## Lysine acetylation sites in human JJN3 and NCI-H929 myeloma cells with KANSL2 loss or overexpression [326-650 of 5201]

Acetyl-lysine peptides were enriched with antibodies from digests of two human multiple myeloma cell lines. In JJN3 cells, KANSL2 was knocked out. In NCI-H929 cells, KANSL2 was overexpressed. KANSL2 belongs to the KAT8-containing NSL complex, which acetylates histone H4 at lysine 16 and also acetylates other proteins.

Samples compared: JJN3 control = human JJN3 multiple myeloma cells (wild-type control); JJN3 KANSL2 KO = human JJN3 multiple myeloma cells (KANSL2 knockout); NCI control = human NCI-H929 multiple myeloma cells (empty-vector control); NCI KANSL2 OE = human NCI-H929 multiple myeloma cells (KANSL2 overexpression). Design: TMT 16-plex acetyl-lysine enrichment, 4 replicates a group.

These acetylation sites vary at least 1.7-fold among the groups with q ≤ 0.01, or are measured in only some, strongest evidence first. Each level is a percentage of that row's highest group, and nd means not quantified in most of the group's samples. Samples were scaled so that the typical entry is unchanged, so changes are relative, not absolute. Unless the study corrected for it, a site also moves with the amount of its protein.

| gene | residue | accession | JJN3 control | JJN3 KANSL2 KO | NCI control | NCI KANSL2 OE |
| --- | --- | --- | --- | --- | --- | --- |
| NSD2 | K1080 | O96028 | 21 | 22 | 100 | 86 |
| AHNAK | K891 | Q09666 | 85 | 100 | 26 | 25 |
| CALR | K55 | P27797 | 20 | 13 | 91 | 100 |
| ADAR | K495 | P55265 | 22 | 17 | 100 | 99 |
| TMPO | K435 | P42166 | 26 | 23 | 89 | 100 |
| BCL9L | K36 | Q86UU0 | 95 | 100 | 24 | 22 |
| EIF4G2 | K597 | P78344 | 16 | 13 | 100 | 74 |
| SPECC1L | K19 | Q69YQ0 | 90 | 100 | 22 | 26 |
| H2AC20 | K125 | Q16777 | 17 | 18 | 100 | 63 |
| SMARCA2 | K431 | P51531 | 54 | 100 | 23 | 21 |
| GLS | K320 | O94925 | 19 | 24 | 70 | 100 |
| GOT2 | K404 | P00505 | 98 | 100 | 30 | 23 |
| ITM2C | K14 | Q9NQX7 | 60 | 100 | 24 | 24 |
| ARFGAP1 | K82 | Q8N6T3 | 27 | 23 | 100 | 84 |
| NUP153 | K15 | P49790 | 100 | 91 | 21 | 23 |
| CIITA | K330 | P33076 | 62 | 100 | 15 | 17 |
| TXNDC5 | K365 | Q8NBS9 | 20 | 19 | 100 | 88 |
| KRT8 | K347 | P05787 | 83 | 100 | 23 | 24 |
| VIM | K120 | P08670 | 20 | 22 | 100 | 88 |
| AHCTF1 | K2187 | Q8WYP5 | 88 | 100 | 26 | 27 |
| PIK3CD | K1018 | O00329 | 100 | 93 | 26 | 28 |
| ADAR | K798 | P55265 | 29 | 26 | 100 | 93 |
| ASAP1 | K1066 | Q9ULH1 | 73 | 100 | 24 | 16 |
| STX16 | K188 | O14662 | 100 | 76 | 17 | 20 |
| KRT8/KRT1 | K185 | P05787 | 64 | 100 | 11 | 16 |
| NPEPPS | K48 | P55786 | 85 | 100 | 25 | 25 |
| HMGCS1 | K317 | Q01581 | 94 | 100 | 25 | 32 |
| IMPDH2 | K436 | P12268 | 99 | 100 | 24 | 31 |
| HSPA6 | K499 | P17066 | 55 | 100 | 18 | 12 |
| IFI16 | K561 | Q16666 | 24 | 21 | 100 | 92 |
| FAM195B | K9 | I3L2L5 | 100 | 92 | 23 | 25 |
| INPP4A | K381 | Q96PE3 | 25 | 23 | 96 | 100 |
| MAP4 | K838 | P27816 | 100 | 71 | 21 | 23 |
| H2BC12/H2BC11/H2BC17/… | K47 | O60814 | 17 | 15 | 96 | 100 |
| TIMM44 | K73 | O43615 | 31 | 15 | 100 | 95 |
| EZR | K233 | P15311 | 25 | 25 | 92 | 100 |
| LONP1 | K578 | P36776 | 26 | 22 | 100 | 83 |
| COPA | K671 | P53621 | 23 | 23 | 96 | 100 |
| ARID1A | K1382 | O14497 | 48 | 100 | 22 | 29 |
| ARPC2 | K295 | O15144 | 100 | 87 | 25 | 29 |
| PSME3IP1 | K146 | Q9GZU8 | 100 | 83 | 24 | 26 |
| VASP | K283 | P50552 | 83 | 100 | 27 | 27 |
| CD48 | K137 | P09326 | 24 | 20 | 100 | 79 |
| RPS16 | K33 | P62249 | 17 | 17 | 79 | 100 |
| SPCS2 | K169 | Q15005 | 25 | 28 | 85 | 100 |
| CHD7 | K2186 | Q9P2D1 | 95 | 100 | 26 | 26 |
| TES | K134 | Q9UGI8 | 17 | 17 | 100 | 84 |
| ADAR | K558 | P55265 | 21 | 21 | 93 | 100 |
| RUNX3 | K28 | Q13761 | 75 | 100 | 16 | 16 |
| SMARCA4 | K1433 | P51532 | 58 | 100 | 20 | 9 |
| AMPD1 | K30 | P23109 | 29 | 25 | 82 | 100 |
| SLC25A4 | K166 | P12235 | 31 | 26 | 95 | 100 |
| FASN | K1239 | P49327 | 98 | 100 | 28 | 28 |
| TMEM256 | K43 | Q8N2U0 | 51 | 23 | 81 | 100 |
| LMNA | K311 | P02545 | 21 | 33 | 100 | 87 |
| NSD2 | K588 | O96028 | 28 | 25 | 99 | 100 |
| PHF20 | K504 | Q9BVI0 | 97 | 22 | 98 | 100 |
| STIM1 | K53 | Q13586 | 21 | 17 | 100 | 97 |
| AHNAK | K2780 | Q09666 | 84 | 100 | 28 | 29 |
| RPS15A | K84 | P62244 | 19 | 12 | 98 | 100 |
| AHCYL1 | K40 | O43865 | 100 | 67 | 30 | 26 |
| ACSL3 | K679 | O95573 | 26 | 27 | 84 | 100 |
| DDX42 | K145 | Q86XP3 | 79 | 100 | 27 | 20 |
| RPS4X | K106 | P62701 | 17 | 9 | 82 | 100 |
| PHIP | K1736 | Q8WWQ0 | 30 | 26 | 93 | 100 |
| DNAJC1 | K203 | Q96KC8 | 18 | 21 | 100 | 94 |
| STMN1 | K137 | P16949 | 100 | 92 | 24 | 21 |
| ZZZ3 | K799 | Q8IYH5 | 98 | 100 | 30 | 27 |
| STXBP2 | K320 | Q15833 | 30 | 24 | 94 | 100 |
| ADAR | K763 | P55265 | 30 | 26 | 93 | 100 |
| RSF1 | K426 | Q96T23 | 100 | 88 | 29 | 20 |
| KAT6A | K355 | Q92794 | 64 | 100 | 22 | 23 |
| EWSR1 | K641 | Q01844 | 52 | 100 | 18 | 22 |
| RARA | K380 | P10276 | 100 | 91 | 25 | 15 |
| BCAR2 | K666 | Q05GC8 | 83 | 100 | 27 | 23 |
| CTSB | K220 | P07858 | 19 | 22 | 100 | 84 |
| ME2/ME1 | K94 | P23368 | 21 | 22 | 100 | 87 |
| MAPRE2 | K156 | Q15555 | 24 | 100 | 11 | 8 |
| NEK3 | K343 | P51956 | 74 | 100 | 26 | 14 |
| ELMO1 | K105 | Q92556 | 100 | 89 | 33 | 28 |
| TRIAP1 | K42 | O43715 | 16 | 17 | 95 | 100 |
| CD44 | K681 | P16070 | 23 | 21 | 100 | 88 |
| ACSL3 | K13 | O95573 | 29 | 18 | 94 | 100 |
| CEP295 | K1484 | Q9C0D2 | 100 | 96 | 25 | 26 |
| GLDC | K672 | P23378 | 30 | 29 | 98 | 100 |
| SLC25A5 | K147 | P05141 | 30 | 26 | 100 | 99 |
| NUCKS1 | K98 | Q9H1E3 | 91 | 100 | 29 | 22 |
| SLC25A3 | K304 | Q00325 | 24 | 22 | 92 | 100 |
| ABCA12 | K2494 | Q86UK0 | 21 | 22 | 100 | 82 |
| TRIM28 | K779 | Q13263 | 98 | 100 | 31 | 26 |
| ALDH5A1 | K387 | P51649 | 27 | 26 | 100 | 91 |
| CIAPIN1 | K187 | Q6FI81 | 88 | 100 | 27 | 27 |
| RPS19 | K115 | P39019 | 14 | 13 | 92 | 100 |
| DCDC1 | K533 | M0R2J8 | 20 | 21 | 100 | 76 |
| CDK12 | K652 | Q9NYV4 | 80 | 100 | 21 | 20 |
| SYNRG | K513 | Q9UMZ2 | 74 | 100 | 27 | 29 |
| VPS4A | K51 | Q9UN37 | 100 | 82 | 18 | 22 |
| DNAJC1 | K370 | Q96KC8 | 21 | 27 | 100 | 98 |
| CYB5B | K34 | O43169 | 100 | 87 | 24 | 25 |
| DDX42 | K25 | Q86XP3 | 66 | 100 | 27 | 28 |
| JADE3 | K662 | Q92613 | 83 | 100 | 18 | 18 |
| FASN | K1993 | P49327 | 93 | 100 | 18 | 25 |
| TIMM44 | K105 | O43615 | 41 | 22 | 97 | 100 |
| DGKA | K353 | P23743 | 100 | 79 | 18 | 18 |
| ZBP1 | K391 | Q9H171 | 31 | 26 | 100 | 88 |
| TRIM65 | K354 | Q6PJ69 | 87 | 100 | 33 | 14 |
| PM20D2 | K24 | Q8IYS1 | 23 | 15 | 100 | 85 |
| NANS | K52 | Q9NR45 | 24 | 22 | 100 | 85 |
| RECQL5 | K869 | O94762 | 100 | 39 | 8 | 12 |
| YWHAZ | K74 | P63104 | 87 | 100 | 25 | 21 |
| AGK | K107 | Q53H12 | 21 | 19 | 83 | 100 |
| AHNAK | K563 | Q09666 | 98 | 100 | 29 | 22 |
| SLC25A6 | K147 | P12236 | 34 | 21 | 100 | 98 |
| HIVEP1 | K220 | F5H212 | 100 | 83 | 19 | 21 |
| C18orf32 | K73 | Q8TCD1 | 27 | 23 | 100 | 96 |
| MED14 | K615 | O60244 | 24 | 20 | 100 | 87 |
| LSP1 | K300 | P33241 | 88 | 100 | 32 | 28 |
| H2BC5 | K6 | P58876 | 94 | 100 | 29 | 28 |
| BAX | K64 | Q07812 | 24 | 22 | 100 | 89 |
| NCL | K449 | P19338 | 17 | 13 | 100 | 93 |
| THTPA | K11 | Q9BU02 | 32 | 25 | 90 | 100 |
| GEMIN5 | K754 | Q8TEQ6 | 80 | 100 | 25 | 29 |
| BRD4 | K585 | O60885 | 100 | 82 | 25 | 31 |
| SSR3 | K98 | Q9UNL2 | 21 | 14 | 96 | 100 |
| NACA | K63 | F8VZJ2 | 57 | 100 | 20 | 30 |
| IGF2R | K527 | P11717 | 29 | 24 | 100 | 97 |
| H1-5 | K188 | P16401 | 100 | 93 | 27 | 25 |
| ERF | K394 | P50548 | 100 | 80 | 23 | 32 |
| SON | K2055 | P18583 | 75 | 100 | 17 | 16 |
| C1orf52 | K144 | Q8N6N3 | 75 | 100 | 24 | 33 |
| PRRC2C | K2100 | Q9Y520 | 69 | 100 | 24 | 27 |
| GLUD1 | K147 | P00367 | 28 | 18 | 100 | 90 |
| FASN | K436 | P49327 | 99 | 100 | 31 | 31 |
| OVCA2 | K25 | Q8WZ82 | 27 | 25 | 92 | 100 |
| UAP1 | K213 | Q16222 | 27 | 24 | 100 | 96 |
| DDT | K21 | P30046 | 26 | 34 | 100 | 98 |
| CNGA1 | K115 | P29973 | 21 | 19 | 100 | 57 |
| HSPA9 | K617 | P38646 | 26 | 32 | 95 | 100 |
| CYCS | K87 | P99999 | 21 | 23 | 100 | 100 |
| FASN | K1582 | P49327 | 78 | 100 | 22 | 25 |
| POP1 | K149 | Q99575 | 99 | 100 | 27 | 33 |
| ALDH5A1 | K135 | P51649 | 23 | 19 | 100 | 77 |
| ADAR | K326 | P55265 | 30 | 29 | 100 | 95 |
| EDC4 | K907 | Q6P2E9 | 97 | 100 | 31 | 31 |
| VGLL4 | K219 | Q14135 | 84 | 100 | 24 | 28 |
| DXO | K12 | O77932 | 38 | 24 | 85 | 100 |
| NMT1 | K55 | P30419 | 72 | 100 | 23 | 20 |
| MTX1 | K227 | Q13505 | 33 | 18 | 86 | 100 |
| SND1 | K386 | Q7KZF4 | 28 | 21 | 100 | 94 |
| DNPEP | K153 | Q9ULA0 | 22 | 23 | 100 | 90 |
| SPAG7 | K197 | O75391 | 98 | 100 | 24 | 31 |
| HCLS1 | K223 | P14317 | 100 | 79 | 27 | 26 |
| SYVN1 | K303 | Q86TM6 | 17 | 14 | 100 | 91 |
| AHSA1 | K194 | O95433 | 100 | 81 | 28 | 36 |
| H2BC14 | K21 | Q99879 | 26 | 27 | 100 | 94 |
| APOL2 | K320 | Q9BQE5 | 96 | 100 | 30 | 24 |
| MANF | K120 | P55145 | 15 | 17 | 100 | 94 |
| HMGN5 | K95 | P82970 | 100 | 76 | 44 | 25 |
| PRRC2A | K35 | P48634 | 66 | 100 | 25 | 25 |
| HP1BP3 | K390 | Q5SSJ5 | 31 | 16 | 100 | 82 |
| ERC1 | K355 | Q8IUD2 | 25 | 33 | 95 | 100 |
| CCDC124 | K11 | Q96CT7 | 100 | 52 | 17 | 20 |
| KAT6A | K350 | Q92794 | 69 | 100 | 30 | 28 |
| SF3B2 | K543 | Q13435 | 17 | 22 | 78 | 100 |
| BRI3BP | K71 | Q8WY22 | 34 | 29 | 99 | 100 |
| GBP2 | K483 | P32456 | 100 | 85 | 27 | 25 |
| LGALS1 | K108 | P09382 | 30 | 28 | 100 | 99 |
| POLD3 | K282 | Q15054 | 100 | 56 | 26 | 28 |
| TMSB10 | K15 | P63313 | 71 | 100 | 26 | 29 |
| ALDH1L2 | K753 | Q3SY69 | 26 | 25 | 100 | 85 |
| ALKBH5 | K321 | Q6P6C2 | 100 | 83 | 33 | 19 |
| ANXA2 | K157 | P07355 | 81 | 100 | 39 | 25 |
| C4A | K700 | P0C0L4 | 21 | 18 | 80 | 100 |
| IL16 | K983 | Q14005 | 97 | 100 | 28 | 28 |
| EEF1D | K143 | P29692 | 70 | 100 | 26 | 30 |
| STIP1 | K229 | P31948 | 28 | 28 | 98 | 100 |
| ARPP19 | K84 | P56211 | 100 | 95 | 22 | 30 |
| ILF2 | K109 | Q12905 | 19 | 18 | 100 | 97 |
| SMARCC1 | K806 | Q92922 | 72 | 100 | 17 | 15 |
| ACADM | K271 | P11310 | 27 | 26 | 100 | 68 |
| ARHGDIB | K25 | P52566 | 100 | 98 | 25 | 26 |
| OXCT1 | K421 | P55809 | 100 | 98 | 34 | 28 |
| PDIA4 | K366 | P13667 | 22 | 21 | 100 | 97 |
| NDUFA8 | K106 | P51970 | 28 | 22 | 92 | 100 |
| AIFM1 | K593 | O95831 | 27 | 26 | 100 | 88 |
| KMT2A | K239 | Q03164 | 28 | 25 | 81 | 100 |
| MDH1 | K110 | P40925 | 26 | 25 | 100 | 88 |
| PACSIN1 | K151 | Q9BY11 | 24 | 19 | 100 | 94 |
| GOT2 | K296 | P00505 | 100 | 100 | 36 | 29 |
| MCRS1 | K123 | Q96EZ8 | 100 | 24 | 43 | 42 |
| CFTR | K1461 | P13569 | 100 | 92 | 29 | 26 |
| BCAP31 | K148 | P51572 | 19 | 22 | 100 | 91 |
| JADE3 | K389 | Q92613 | 100 | 94 | 25 | 25 |
| SEPTIN9 | K262 | Q9UHD8 | 100 | 51 | 24 | 23 |
| NOLC1 | K536 | Q14978 | 75 | 100 | 27 | 22 |
| LAX1 | K336 | Q8IWV1 | 18 | 20 | 100 | 84 |
| CNOT3 | K113 | O75175 | 84 | 100 | 27 | 31 |
| MSL1 | K353 | Q68DK7 | 100 | 90 | 31 | 30 |
| PCLAF | K24 | Q15004 | 81 | 100 | 21 | 19 |
| DLAT | K376 | P10515 | 64 | 25 | 89 | 100 |
| FH | K100 | P07954 | 22 | 17 | 100 | 90 |
| LONP1 | K414 | P36776 | 24 | 26 | 100 | 81 |
| ESF1 | K138 | Q9H501 | 100 | 82 | 30 | 34 |
| CALCOCO1 | K410 | Q9P1Z2 | 100 | 76 | 23 | 21 |
| RSL24D1 | K100 | Q9UHA3 | 23 | 23 | 70 | 100 |
| LMNA | K450 | P02545 | 22 | 24 | 100 | 79 |
| SKA3 | K10 | Q8IX90 | 100 | 69 | 29 | 33 |
| NSD2 | K595 | O96028 | 22 | 21 | 100 | 74 |
| ITM2B | K16 | Q9Y287 | 100 | 89 | 30 | 24 |
| GRK6 | K449 | P43250 | 30 | 30 | 100 | 94 |
| TIMM44 | K165 | O43615 | 34 | 17 | 100 | 97 |
| ID1 | K20 | P41134 | 75 | 100 | 25 | 31 |
| CANX | K217 | P27824 | 26 | 12 | 100 | 100 |
| HSPA5 | K96 | P11021 | 15 | 10 | 100 | 93 |
| IVD | K58 | P26440 | 24 | 19 | 100 | 88 |
| LMAN1 | K87 | P49257 | 31 | 24 | 100 | 97 |
| AP3S1 | K166 | Q92572 | 100 | 99 | 32 | 30 |
| KMT2C | K3847 | Q8NEZ4 | 64 | 100 | 23 | 23 |
| MX1 | K459 | P20591 | 22 | 20 | 100 | 97 |
| FASN | K2186 | P49327 | 100 | 89 | 27 | 28 |
| WARS1 | K450 | P23381 | 19 | 22 | 100 | 96 |
| AHNAK | K2561 | Q09666 | 81 | 100 | 30 | 25 |
| WARS1 | K111 | P23381 | 23 | 29 | 100 | 85 |
| ATXN2L | K348 | Q8WWM7 | 100 | 79 | 24 | 26 |
| ALDH1L2 | K77 | Q3SY69 | 26 | 22 | 100 | 83 |
| TOX4 | K199 | O94842 | 100 | 94 | 24 | 19 |
| PYGB | K3 | P11216 | 90 | 100 | 28 | 27 |
| PGK1 | K272 | P00558 | 27 | 22 | 100 | 79 |
| YLPM1 | K1890 | P49750 | 100 | 79 | 35 | 21 |
| CD38 | K283 | P28907 | 17 | 19 | 100 | 84 |
| SLC12A9 | K555 | Q9BXP2 | 32 | 26 | 98 | 100 |
| SPTY2D1 | K416 | Q68D10 | 99 | 100 | 27 | 31 |
| LONP1 | K688 | P36776 | 22 | 22 | 100 | 83 |
| HDGF | K11 | P51858 | 20 | 20 | 98 | 100 |
| DEK | K57 | P35659 | 100 | 93 | 30 | 29 |
| SSB | K200 | P05455 | 26 | 24 | 98 | 100 |
| POLD3 | K199 | Q15054 | 100 | 86 | 30 | 38 |
| GLS | K663 | O94925 | 22 | 27 | 100 | 84 |
| ZNF687 | K951 | Q8N1G0 | 100 | 83 | 30 | 27 |
| MAPK13 | K253 | O15264 | 35 | 28 | 100 | 93 |
| BCAP31 | K199 | P51572 | 27 | 26 | 100 | 93 |
| UAP1 | K180 | Q16222 | 28 | 30 | 99 | 100 |
| ZC3H18 | K184 | Q86VM9 | 100 | 98 | 34 | 33 |
| CCDC110 | K460 | Q8TBZ0 | 94 | 100 | 28 | 22 |
| OAT | K107 | P04181 | 28 | 19 | 95 | 100 |
| CFDP1 | K200 | Q9UEE9 | 94 | 100 | 30 | 27 |
| KRT8/KRT1 | K178 | P05787 | 66 | 100 | 12 | 23 |
| ALDH1L2 | K711 | Q3SY69 | 21 | 23 | 100 | 86 |
| ESF1 | K493 | Q9H501 | 100 | 94 | 27 | 32 |
| NUP133 | K825 | Q8WUM0 | 44 | 29 | 95 | 100 |
| NES | K716 | P48681 | 25 | 29 | 100 | 84 |
| C21orf59 | K254 | C9J818 | 100 | 68 | 23 | 24 |
| ADAR | K1115 | P55265 | 38 | 31 | 89 | 100 |
| IGF2R | K2212 | P11717 | 24 | 26 | 100 | 97 |
| PSME3IP1 | K169 | Q9GZU8 | 74 | 100 | 30 | 36 |
| SAT2 | K29 | Q96F10 | 32 | 34 | 100 | 99 |
| CYB5R3 | K156 | P00387 | 35 | 30 | 91 | 100 |
| FLNA | K338 | P21333 | 77 | 100 | 25 | 24 |
| KMT2B | K996 | Q9UMN6 | 40 | 100 | 23 | 25 |
| ETS1 | K8 | P14921 | 100 | 86 | 33 | 30 |
| NHP2L1 | K188 | A0A3B3IUA2 | 32 | 23 | 92 | 100 |
| SAMHD1 | K446 | Q9Y3Z3 | 35 | 29 | 90 | 100 |
| KANSL1 | K615 | Q7Z3B3 | 100 | 60 | 29 | 23 |
| ARGLU1 | K270 | Q9NWB6 | 100 | 91 | 30 | 32 |
| BAZ1A | K1383 | Q9NRL2 | 98 | 100 | 28 | 34 |
| SSX1 | K115 | Q16384 | nd | 14 | 97 | 100 |
| HSPA6 | K502 | P17066 | 63 | 100 | 31 | 29 |
| SRCAP | K2894 | A0A0A0MS59 | 100 | 97 | 28 | 27 |
| CALR | K355 | P27797 | 29 | 13 | 95 | 100 |
| CD48 | K122 | P09326 | 29 | 25 | 100 | 80 |
| YTHDF2 | K245 | Q9Y5A9 | 85 | 100 | 29 | 31 |
| FHL1 | K83 | Q13642 | 27 | 21 | 100 | 82 |
| AMPD1 | K378 | P23109 | 25 | 22 | 86 | 100 |
| IFI16 | K64 | Q16666 | 31 | 29 | 83 | 100 |
| FAM3C | K67 | Q92520 | 23 | 17 | 100 | 74 |
| WIPI2 | K223 | Q9Y4P8 | 100 | 68 | 30 | 33 |
| ENY2 | K5 | Q9NPA8 | 95 | 100 | 29 | 32 |
| CD38 | K268 | P28907 | 25 | 23 | 100 | 71 |
| PCK2 | K108 | Q16822 | 26 | 34 | 100 | 73 |
| ANGEL2 | K132 | Q5VTE6 | 18 | 25 | 90 | 100 |
| EEF1E1 | K21 | O43324 | 17 | 22 | 75 | 100 |
| FASN | K776 | P49327 | 98 | 100 | 35 | 30 |
| CYCS | K6 | P99999 | 23 | 27 | 100 | 85 |
| PLIN3 | K164 | O60664 | 33 | 27 | 100 | 82 |
| TNIP3 | K39 | Q96KP6 | 100 | 78 | 23 | 24 |
| RPL35 | K103 | P42766 | 20 | 15 | 100 | 98 |
| CEBPB | K185 | P17676 | 28 | 24 | 94 | 100 |
| FAM21A | K378 | A0A087WYF6 | 100 | 96 | 28 | 29 |
| EIF2S1 | K97 | P05198 | 28 | 21 | 86 | 100 |
| H1-5 | K35 | P16401 | 100 | 100 | 34 | 31 |
| TXNDC5 | K105 | Q8NBS9 | 26 | 24 | 100 | 89 |
| ALDH1L2 | K756 | Q3SY69 | 30 | 27 | 100 | 93 |
| PHF5A | K80 | Q7RTV0 | 17 | 12 | 97 | 100 |
| SPCS2 | K38 | Q15005 | 34 | 27 | 100 | 90 |
| TLE1 | K300 | Q04724 | 77 | 100 | 22 | 21 |
| HAGH | K278 | Q16775 | 25 | 24 | 100 | 81 |
| ME2 | K224 | P23368 | 27 | 27 | 100 | 94 |
| LONP1 | K420 | P36776 | 28 | 30 | 100 | 82 |
| GDI1 | K269 | P31150 | 26 | 27 | 100 | 86 |
| LAP3 | K79 | P28838 | 30 | 29 | 96 | 100 |
| EEF1A1P5/EEF1A2 | K376 | Q5VTE0 | 26 | 25 | 78 | 100 |
| PECR | K291 | Q9BY49 | 26 | 29 | 100 | 94 |
| SLC25A6 | K163 | P12236 | 32 | 23 | 99 | 100 |
| KMT2D | K3433 | O14686 | 78 | 100 | 27 | 28 |
| ARHGEF2 | K376 | Q92974 | 21 | 23 | 93 | 100 |
| VAV1 | K374 | P15498 | 34 | 25 | 100 | 89 |
| MDH1 | K298 | P40925 | 23 | 27 | 100 | 59 |
| PDIA4 | K485 | P13667 | 24 | 25 | 100 | 80 |
| FKBP12-Exip2 | K32 | Q1JUQ5 | 82 | 100 | 36 | 28 |
| GDI1/GDI2 | K210 | P31150 | 26 | 25 | 95 | 100 |
| ERGIC3 | K110 | Q9Y282 | 29 | 26 | 100 | 92 |
| TOP2B | K1490 | Q02880 | 100 | 99 | 29 | 29 |
| WIZ | K967 | O95785 | 100 | 93 | 26 | 30 |
| RERE | K1158 | Q9P2R6 | 79 | 100 | 25 | 28 |
| CSRP2BP | K275 | A0A7I2V3N1 | 75 | 100 | 32 | 37 |
| NARS1 | K27 | O43776 | 24 | 26 | 100 | 100 |
| CANX | K113 | P27824 | 26 | 17 | 100 | 96 |
| PRRC2C | K2079 | Q9Y520 | 86 | 100 | 31 | 37 |
| RAB1A | K131 | P62820 | 27 | 26 | 100 | 89 |
| STMN1 | K128 | P16949 | 78 | 100 | 28 | 27 |
| PDIA4 | K256 | P13667 | 23 | 22 | 100 | 89 |
| EEF1A1P5 | K318 | Q5VTE0 | 80 | 100 | 30 | 36 |
| SLC25A5 | K163 | P05141 | 36 | 34 | 93 | 100 |
| RRBP1 | K882 | Q9P2E9 | 24 | 26 | 100 | 89 |
| ZNHIT1 | K66 | O43257 | 88 | 100 | 33 | 33 |